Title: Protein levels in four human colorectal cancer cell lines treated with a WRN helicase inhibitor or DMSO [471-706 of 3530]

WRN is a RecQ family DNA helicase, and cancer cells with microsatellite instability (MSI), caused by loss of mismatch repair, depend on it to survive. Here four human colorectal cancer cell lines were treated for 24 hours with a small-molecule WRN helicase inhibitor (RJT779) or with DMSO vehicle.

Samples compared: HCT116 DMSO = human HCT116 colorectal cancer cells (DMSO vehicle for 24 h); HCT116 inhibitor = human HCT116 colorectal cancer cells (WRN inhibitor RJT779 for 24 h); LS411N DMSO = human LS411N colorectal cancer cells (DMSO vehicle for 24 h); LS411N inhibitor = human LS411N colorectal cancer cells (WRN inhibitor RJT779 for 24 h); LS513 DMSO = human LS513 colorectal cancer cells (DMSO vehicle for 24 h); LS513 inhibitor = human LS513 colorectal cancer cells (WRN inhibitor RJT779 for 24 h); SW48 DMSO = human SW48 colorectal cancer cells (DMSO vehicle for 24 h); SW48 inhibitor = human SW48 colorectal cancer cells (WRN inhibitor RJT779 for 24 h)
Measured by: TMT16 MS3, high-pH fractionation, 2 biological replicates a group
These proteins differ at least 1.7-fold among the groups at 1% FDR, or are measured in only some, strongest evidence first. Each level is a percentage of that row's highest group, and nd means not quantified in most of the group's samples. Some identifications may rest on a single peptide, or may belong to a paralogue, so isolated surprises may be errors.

gene,description,HCT116 DMSO,HCT116 inhibitor,LS411N DMSO,LS411N inhibitor,LS513 DMSO,LS513 inhibitor,SW48 DMSO,SW48 inhibitor
ANKRD50,Ankyrin repeat domain-containing protein 50,100,92,19,13,12,21,75,63
NF1,Neurofibromin,10,9,90,100,38,32,42,42
FER,Tyrosine-protein kinase Fer,96,84,35,42,13,9,100,98
TPRN,Taperin,12,13,31,38,94,100,10,11
SHROOM3,Protein Shroom3,10,15,37,39,93,100,34,39
HIP1,Huntingtin-interacting protein 1,29,31,52,58,11,11,92,100
DPYSL5,Dihydropyrimidinase-related protein 5,99,100,8,8,11,18,10,6
PRKCA,Protein kinase C alpha type,34,36,96,100,31,30,15,13
EREG,Proepiregulin,100,65,nd,nd,nd,7,4,10
SYT13,Synaptotagmin-13,nd,nd,100,96,nd,4,nd,nd
TST,Thiosulfate sulfurtransferase,10,11,100,87,98,99,36,40
CA9,Carbonic anhydrase 9,6,8,64,100,nd,4,nd,nd
ANXA4,Annexin A4,11,14,76,76,100,94,70,71
OSBPL1A,Oxysterol-binding protein-related protein 1,12,16,70,67,94,100,96,84
NPEPL1,Probable aminopeptidase NPEPL1,9,15,37,29,17,17,97,100
TGS1,Trimethylguanosine synthase,39,41,12,13,98,100,26,16
TMEM120A,Transmembrane protein 120A,8,15,19,19,100,97,66,59
PRAME,Melanoma antigen preferentially expressed in tumors,85,100,6,9,13,19,9,4
MYH9,Myosin-9,53,52,18,22,100,99,57,53
GAA,Lysosomal alpha-glucosidase,67,72,63,58,10,10,90,100
LAD1,Ladinin-1,18,19,72,64,100,98,40,40
MYL12B,Myosin regulatory light chain 12B,47,32,8,22,100,98,66,79
EPHA1,Ephrin type-A receptor 1,18,18,16,13,45,43,100,88
COL17A1,Collagen alpha-1(XVII) chain,5,7,12,9,100,100,56,65
PKP2,Plakophilin-2,18,17,59,62,97,100,31,26
HOXB9,Homeobox protein Hox-B9,12,13,9,9,19,16,100,77
FAAH,Fatty-acid amide hydrolase 1,8,9,29,26,100,100,17,10
LOC402624,Similar to Zinc finger protein 84 (Zinc finger protein HPF2),14,16,60,52,97,100,17,14
AHNAK,Neuroblast differentiation-associated protein AHNAK,66,67,17,18,81,79,100,95
NQO1,NAD(P)H dehydrogenase [quinone] 1,48,50,9,10,100,94,65,60
QSOX1,Sulfhydryl oxidase 1,12,11,37,59,99,100,12,9
FAF1,FAS-associated factor 1,95,100,21,19,80,78,74,75
S100A11,Protein S100-A11,4,6,13,10,100,91,70,73
PRKACB,cAMP-dependent protein kinase catalytic subunit beta,100,80,2,nd,11,15,6,4
MYO7B,Unconventional myosin-VIIb,4,4,6,7,96,100,6,6
RFLNB,Refilin-B,94,100,11,20,17,nd,5,11
FN3K,Fructosamine-3-kinase,11,15,81,74,49,56,91,100
BAG1,BAG family molecular chaperone regulator 1,14,13,76,78,95,100,46,50
NR2F1,COUP transcription factor 1,100,67,12,7,nd,nd,20,20
TARBP1,tRNA (guanosine(18)-2'-O)-methyltransferase TARBP1,13,18,100,92,71,70,71,64
TNS3,Tensin-3,11,13,46,39,59,57,100,93
UGP2,UTP--glucose-1-phosphate uridylyltransferase,38,41,53,58,89,100,17,16
SAMHD1,Deoxynucleoside triphosphate triphosphohydrolase SAMHD1,53,54,40,40,20,17,100,98
ZBED3,Zinc finger BED domain-containing protein 3,10,8,100,100,3,10,75,84
XYLB,Xylulose kinase,12,27,22,25,37,30,100,91
CKMT1B,,16,16,92,86,100,99,24,26
HPDL,4-hydroxyphenylpyruvate dioxygenase-like protein,7,9,100,73,56,37,57,57
HLTF,Helicase-like transcription factor,100,96,71,77,25,29,8,8
CYP3A5,Cytochrome P450 3A5,15,15,70,69,89,100,11,12
ECM1,Extracellular matrix protein 1,7,7,31,42,100,98,10,10
ITPR2,"Inositol 1,4,5-trisphosphate-gated calcium channel ITPR2",13,14,24,26,94,100,14,11
FXR1,RNA-binding protein FXR1,100,87,66,63,17,15,33,37
MSX2,Homeobox protein MSX-2,7,8,10,8,49,48,87,100
RNF6,E3 ubiquitin-protein ligase RNF6,13,14,100,85,15,22,15,12
ANXA3,Annexin A3,97,92,19,21,97,100,28,27
ARHGAP23,Rho GTPase-activating protein 23,77,100,7,11,79,81,54,57
L1RE1,LINE-1 retrotransposable element ORF1 protein,11,13,100,95,16,15,33,37
ANXA9,Annexin A9,11,10,25,29,93,100,11,12
GALNT3,Polypeptide N-acetylgalactosaminyltransferase 3,13,14,20,24,98,100,29,27
SPRY2,Protein sprouty homolog 2,7,11,29,21,100,98,19,17
VAV2,Guanine nucleotide exchange factor VAV2,90,100,69,65,20,24,81,84
SHF,SH2 domain-containing adapter protein F,6,nd,24,58,100,88,77,65
CCDC9B,Coiled-coil domain-containing protein 9B,16,22,29,16,96,100,31,8
PPP1R13L,RelA-associated inhibitor,62,67,31,25,100,99,18,16
WNT16,Protein Wnt-16,100,97,23,25,18,12,14,8
GDA,Guanine deaminase,58,48,42,48,98,100,9,11
TXNDC9,Thioredoxin domain-containing protein 9,36,42,37,44,100,98,21,13
FECH,"Ferrochelatase, mitochondrial",42,43,19,22,15,15,91,100
ABLIM1,Actin-binding LIM protein 1,35,40,63,62,100,99,17,15
VGF,Neurosecretory protein VGF,31,21,78,100,7,9,9,9
TMEM87B,Transmembrane protein 87B,6,13,30,29,nd,2,100,89
ALDH3A2,Aldehyde dehydrogenase family 3 member A2,15,17,92,100,45,46,34,35
CANT1,Soluble calcium-activated nucleotidase 1,21,19,39,41,100,97,23,23
SNX18,Sorting nexin-18,97,91,12,11,28,35,100,85
PACSIN3,Protein kinase C and casein kinase substrate in neurons protein 3,89,97,44,52,14,14,82,100
PRKAR1A,cAMP-dependent protein kinase type I-alpha regulatory subunit,100,93,11,11,34,37,27,25
PKNOX1,Homeobox protein PKNOX1,100,93,15,16,26,25,31,28
GPRIN1,G protein-regulated inducer of neurite outgrowth 1,30,35,11,14,24,29,100,98
PPM1D,Protein phosphatase 1D,68,100,16,19,19,20,20,35
NAGLU,Alpha-N-acetylglucosaminidase,17,22,26,29,100,97,12,9
ADAP1,Arf-GAP with dual PH domain-containing protein 1,18,16,81,79,96,100,57,69
GPD1,"Glycerol-3-phosphate dehydrogenase [NAD(+)], cytoplasmic",73,65,32,33,100,94,8,11
RIN2,Ras and Rab interactor 2,7,14,25,18,90,100,32,25
SPATA20,Spermatogenesis-associated protein 20,12,16,31,41,27,28,82,100
LATS1,Serine/threonine-protein kinase LATS1,14,13,100,83,56,67,57,54
CCND1,G1/S-specific cyclin-D1,84,100,14,8,18,25,50,61
GALC,Galactocerebrosidase,7,nd,100,98,13,13,7,nd
TP53BP1,TP53-binding protein 1,70,73,98,97,96,100,24,17
PROM1,Prominin-1,15,16,100,92,67,59,32,30
PLEKHA5,Pleckstrin homology domain-containing family A member 5,34,38,83,100,38,39,15,16
FARP1,"FERM, ARHGEF and pleckstrin domain-containing protein 1",74,79,27,29,10,13,100,78
GPAT3,Glycerol-3-phosphate acyltransferase 3,98,100,38,42,13,10,8,8
TNFRSF10A,Tumor necrosis factor receptor superfamily member 10A,100,79,9,15,41,41,54,50
ATP8A1,Phospholipid-transporting ATPase IA,11,12,14,17,87,100,34,26
BCKDHA,"2-oxoisovalerate dehydrogenase subunit alpha, mitochondrial",13,17,72,65,100,95,72,71
DCAF5,DDB1- and CUL4-associated factor 5,13,24,11,14,41,27,100,100
RPL14,Large ribosomal subunit protein eL14,10,70,100,96,8,10,51,6
PROCR,Endothelial protein C receptor,40,28,7,6,5,6,39,100
FGFR4,Fibroblast growth factor receptor 4,28,31,67,100,13,10,9,9
ZBTB20,Zinc finger and BTB domain-containing protein 20,100,49,7,10,54,51,11,nd
H2AFY2,,99,100,66,74,15,18,10,9
TTC39B,Tetratricopeptide repeat protein 39B,16,15,66,76,98,100,21,20
LRP10,Low-density lipoprotein receptor-related protein 10,12,17,18,17,100,99,20,35
ARSF,Arylsulfatase F,6,nd,100,78,63,90,nd,nd
ERCC5,DNA excision repair protein ERCC-5,17,16,37,42,98,100,46,41
BEND3,BEN domain-containing protein 3,55,52,100,83,40,43,9,14
CRAT,Carnitine O-acetyltransferase,11,12,28,27,100,92,36,34
MTHFS,5-formyltetrahydrofolate cyclo-ligase,25,24,65,100,8,13,20,24
AP3S2,AP-3 complex subunit sigma-2,4,23,99,100,64,72,76,60
TDRD3,Tudor domain-containing protein 3,60,54,16,16,96,100,86,81
RAB3D,Ras-related protein Rab-3D,23,22,42,48,15,18,100,91
NTAN1,Protein N-terminal asparagine amidohydrolase,67,61,18,12,49,56,95,100
FDFT1,Squalene synthase,38,38,44,55,97,100,11,7
IRF2BPL,Probable E3 ubiquitin-protein ligase IRF2BPL,90,100,22,27,17,15,71,80
ESD,S-formylglutathione hydrolase,51,50,100,91,24,20,40,40
PLIN3,Perilipin-3,100,92,17,16,38,41,18,15
HNRNPD,Heterogeneous nuclear ribonucleoprotein D0,100,99,19,20,68,63,84,93
LIPT2,"Octanoyl-[acyl-carrier-protein]:protein N-octanoyltransferase LIPT2, mitochondrial",8,14,77,68,93,90,69,100
CCNE1,G1/S-specific cyclin-E1,65,100,19,11,16,17,49,66
LNPEP,Leucyl-cystinyl aminopeptidase,18,19,49,58,94,100,70,67
TAPBP,Tapasin,13,8,16,12,100,86,12,7
CEP41,Centrosomal protein of 41 kDa,66,67,100,88,44,50,11,12
ERN2,Serine/threonine-protein kinase/endoribonuclease IRE2,nd,nd,44,55,90,100,5,nd
TMSB4X,Thymosin beta-4,20,20,65,42,98,100,14,11
SNTB1,Beta-1-syntrophin,13,13,100,79,91,78,73,71
DNTTIP1,Deoxynucleotidyltransferase terminal-interacting protein 1,100,85,57,54,58,54,13,17
LEF1,Lymphoid enhancer-binding factor 1,nd,6,73,81,89,100,6,nd
PRCP,Lysosomal Pro-X carboxypeptidase,57,52,39,41,15,16,96,100
PIK3C2B,Phosphatidylinositol 4-phosphate 3-kinase C2 domain-containing subunit beta,17,21,33,29,100,91,46,44
TAF9B,Transcription initiation factor TFIID subunit 9B,58,74,100,91,35,28,10,10
SMPDL3B,Acid sphingomyelinase-like phosphodiesterase 3b,56,56,18,21,89,85,99,100
CGREF1,Cell growth regulator with EF hand domain protein 1,11,15,93,77,54,65,100,97
USP20,Ubiquitin carboxyl-terminal hydrolase 20,16,16,100,74,23,16,8,11
ACY1,Aminoacylase-1,16,17,30,34,100,94,19,22
GLUL,Glutamine synthetase,63,70,88,100,22,23,14,11
PLIN2,Perilipin-2,100,95,12,8,77,95,8,12
INF2,Inverted formin-2,21,21,47,55,100,96,49,37
HPCAL1,Hippocalcin-like protein 1,100,81,14,24,37,32,72,77
SLC44A4,Choline transporter-like protein 4,nd,nd,7,7,100,96,9,nd
SLC25A35,Solute carrier family 25 member 35,13,15,95,100,30,29,11,16
FMO5,Flavin-containing monooxygenase 5,13,10,31,29,100,95,4,10
MYO1D,Unconventional myosin-Id,14,16,19,22,100,98,29,28
TRIM22,E3 ubiquitin-protein ligase TRIM22,16,16,20,14,84,100,8,13
MGAT3,"Beta-1,4-mannosyl-glycoprotein 4-beta-N-acetylglucosaminyltransferase",7,6,6,8,92,100,8,4
MPC2,Mitochondrial pyruvate carrier 2,16,16,57,57,100,89,32,32
PLAU,Urokinase-type plasminogen activator,98,100,14,12,50,37,19,19
COBLL1,Cordon-bleu protein-like 1,47,55,15,13,100,71,9,5
NT5DC2,5'-nucleotidase domain-containing protein 2,41,46,21,19,33,35,100,98
FAIM,Fas apoptotic inhibitory molecule 1,90,88,100,98,14,7,59,52
DECR2,"Peroxisomal 2,4-dienoyl-CoA reductase [(3E)-enoyl-CoA-producing]",14,12,100,92,77,83,83,75
KHK,Ketohexokinase,7,14,59,51,69,61,100,98
RAB25,Ras-related protein Rab-25,15,17,38,44,100,93,37,36
INAVA,Innate immunity activator protein,11,16,37,29,84,100,66,73
ATM,Serine-protein kinase ATM,24,26,16,18,97,100,36,34
GCHFR,GTP cyclohydrolase 1 feedback regulatory protein,nd,nd,94,100,8,9,82,82
RNASET2,Ribonuclease T2,11,13,30,32,64,73,84,100
GALNT12,Polypeptide N-acetylgalactosaminyltransferase 12,25,16,48,69,100,100,21,16
PIK3AP1,Phosphoinositide 3-kinase adapter protein 1,18,17,64,65,93,100,34,34
OASL,2'-5'-oligoadenylate synthase-like protein,57,71,11,12,100,99,8,9
ETV6,Transcription factor ETV6,12,12,100,100,72,64,14,16
ACE,Angiotensin-converting enzyme,10,15,91,96,52,53,91,100
SHC1,SHC-transforming protein 1,45,41,29,25,97,100,20,21
GBP2,Guanylate-binding protein 2,8,13,9,18,93,100,11,7
EGFR,Epidermal growth factor receptor,26,23,20,18,26,29,100,94
RASAL1,RasGAP-activating-like protein 1,55,52,75,84,15,16,71,100
OAS3,2'-5'-oligoadenylate synthase 3,58,56,18,19,49,50,100,80
B3GNT6,"Acetylgalactosaminyl-O-glycosyl-glycoprotein beta-1,3-N-acetylglucosaminyltransferase",12,19,100,71,50,55,7,nd
HABP4,Intracellular hyaluronan-binding protein 4,42,40,12,15,33,34,100,90
ECHS1,"Enoyl-CoA hydratase, mitochondrial",15,15,55,47,58,57,94,100
SH3D19,SH3 domain-containing protein 19,13,17,47,51,90,100,38,46
TAGLN,Transgelin,11,10,21,18,91,100,9,7
CCDC18,Coiled-coil domain-containing protein 18,49,47,99,100,17,15,16,19
LRIG1,Leucine-rich repeats and immunoglobulin-like domains protein 1,8,9,100,76,17,22,23,18
SQOR,"Sulfide:quinone oxidoreductase, mitochondrial",22,21,92,99,96,100,28,26
TP53I11,Tumor protein p53-inducible protein 11,28,22,90,89,100,91,18,12
PPP1R18,Phostensin,86,94,17,16,37,37,94,100
PODXL,Podocalyxin,37,38,50,49,14,17,86,100
TSPAN3,Tetraspanin-3,8,8,100,97,41,37,20,20
LCN2,Neutrophil gelatinase-associated lipocalin,13,14,17,16,100,99,13,13
EPHB2,Ephrin type-B receptor 2,18,19,100,98,60,60,37,38
HSPA12A,Heat shock 70 kDa protein 12A,84,100,14,18,81,78,67,72
EPB41L2,Band 4.1-like protein 2,22,23,70,72,100,96,26,24
NEBL,Nebulette,23,23,46,47,92,100,25,20
TTC37,,23,23,21,21,98,100,33,29
APOL2,Apolipoprotein L2,23,17,27,18,93,98,98,100
OPLAH,5-oxoprolinase,21,18,97,100,69,67,71,71
FLNB,Filamin-B,48,47,37,38,100,94,25,23
B4GALNT3,"Beta-1,4-N-acetylgalactosaminyltransferase 3",10,11,14,13,89,100,35,36
PDXK,Pyridoxal kinase,21,20,23,21,51,56,100,90
ACAT1,"Acetyl-CoA acetyltransferase, mitochondrial",37,39,69,67,17,19,94,100
ZZZ3,ZZ-type zinc finger-containing protein 3,100,86,16,13,18,18,23,22
EPHB3,Ephrin type-B receptor 3,11,12,100,95,29,34,24,18
TUBB6,Tubulin beta-6 chain,97,100,41,44,16,19,79,75
GDPD3,Lysophospholipase D GDPD3,nd,14,35,25,86,100,5,8
ACOT11,Acyl-coenzyme A thioesterase 11,64,54,58,66,97,100,17,17
SH3KBP1,SH3 domain-containing kinase-binding protein 1,81,86,100,95,87,82,18,18
RHPN2,Rhophilin-2,34,34,97,100,85,78,24,22
CK1419564,,12,6,37,73,77,100,15,15
S100A6,Protein S100-A6,13,19,29,27,93,100,62,70
KPNA5,Importin subunit alpha-6,100,67,60,55,8,19,41,52
GLRX,Glutaredoxin-1,61,55,32,24,100,81,27,16
SFN,14-3-3 protein sigma,45,53,19,17,96,100,80,97
PPAT,Amidophosphoribosyltransferase,100,96,50,44,19,17,31,34
CYP2J2,Cytochrome P450 2J2,21,15,14,17,100,80,15,10
DTX4,E3 ubiquitin-protein ligase DTX4,18,16,100,57,66,71,9,20
STXBP6,Syntaxin-binding protein 6,16,22,94,87,86,81,93,100
TRABD2B,Metalloprotease TIKI2,21,17,100,96,75,70,51,51
USP16,Ubiquitin carboxyl-terminal hydrolase 16,92,100,19,13,82,74,44,39
KALRN,Kalirin,9,11,88,100,73,78,13,18
NRP2,Neuropilin-2,13,14,13,8,100,97,76,52
RBBP8NL,RBBP8 N-terminal-like protein,14,26,100,83,97,95,34,28
IQGAP2,Ras GTPase-activating-like protein IQGAP2,8,7,81,100,14,14,11,15
SLC4A7,Sodium bicarbonate cotransporter 3,87,100,69,77,21,17,42,48
PIGO,"GPI ethanolamine phosphate transferase 3, catalytic subunit",18,17,45,50,91,100,31,31
CBX1,Chromobox protein homolog 1,100,100,55,41,13,15,41,44
HMGA1,High mobility group protein HMG-I/HMG-Y,100,99,25,30,25,22,21,22
ABHD11,sn-1-specific diacylglycerol lipase ABHD11,17,19,46,44,100,95,23,24
COL6A1,Collagen alpha-1(VI) chain,89,86,16,17,21,17,99,100
NENF,Neudesin,34,34,26,17,93,100,36,32
CDX1,Homeobox protein CDX-1,13,10,18,12,79,100,8,23
RHBDD3,Rhomboid domain-containing protein 3,13,14,86,83,33,35,100,88
PTGES,Prostaglandin E synthase,36,19,22,18,100,95,17,8
GBE1,"1,4-alpha-glucan-branching enzyme",87,100,19,24,50,49,44,49
B3GNT2,"N-acetyllactosaminide beta-1,3-N-acetylglucosaminyltransferase 2",27,23,47,42,100,92,18,14
HTRA1,Serine protease HTRA1,21,21,100,94,26,25,12,21
ENDOG,"Endonuclease G, mitochondrial",30,27,67,65,100,87,15,18
NEDD4,E3 ubiquitin-protein ligase NEDD4,49,41,100,94,42,38,21,19
GNPAT,Dihydroxyacetone phosphate acyltransferase,25,20,42,41,94,100,22,18
USP13,Ubiquitin carboxyl-terminal hydrolase 13,100,89,86,84,18,13,90,77
PGM5,Phosphoglucomutase-like protein 5,4,5,87,100,7,16,6,4
SPINDOC,Spindlin interactor and repressor of chromatin-binding protein,100,86,43,31,13,17,70,70
CXorf38,Uncharacterized protein CXorf38,27,26,82,100,46,39,15,24
GSTK1,Glutathione S-transferase kappa 1,12,15,33,34,94,100,47,51
GDPD1,Lysophospholipase D GDPD1,88,83,25,30,13,21,100,90
TXNDC12,Thioredoxin domain-containing protein 12,61,58,100,91,56,54,23,21
TMEM45B,Transmembrane protein 45B,8,nd,34,34,99,100,19,17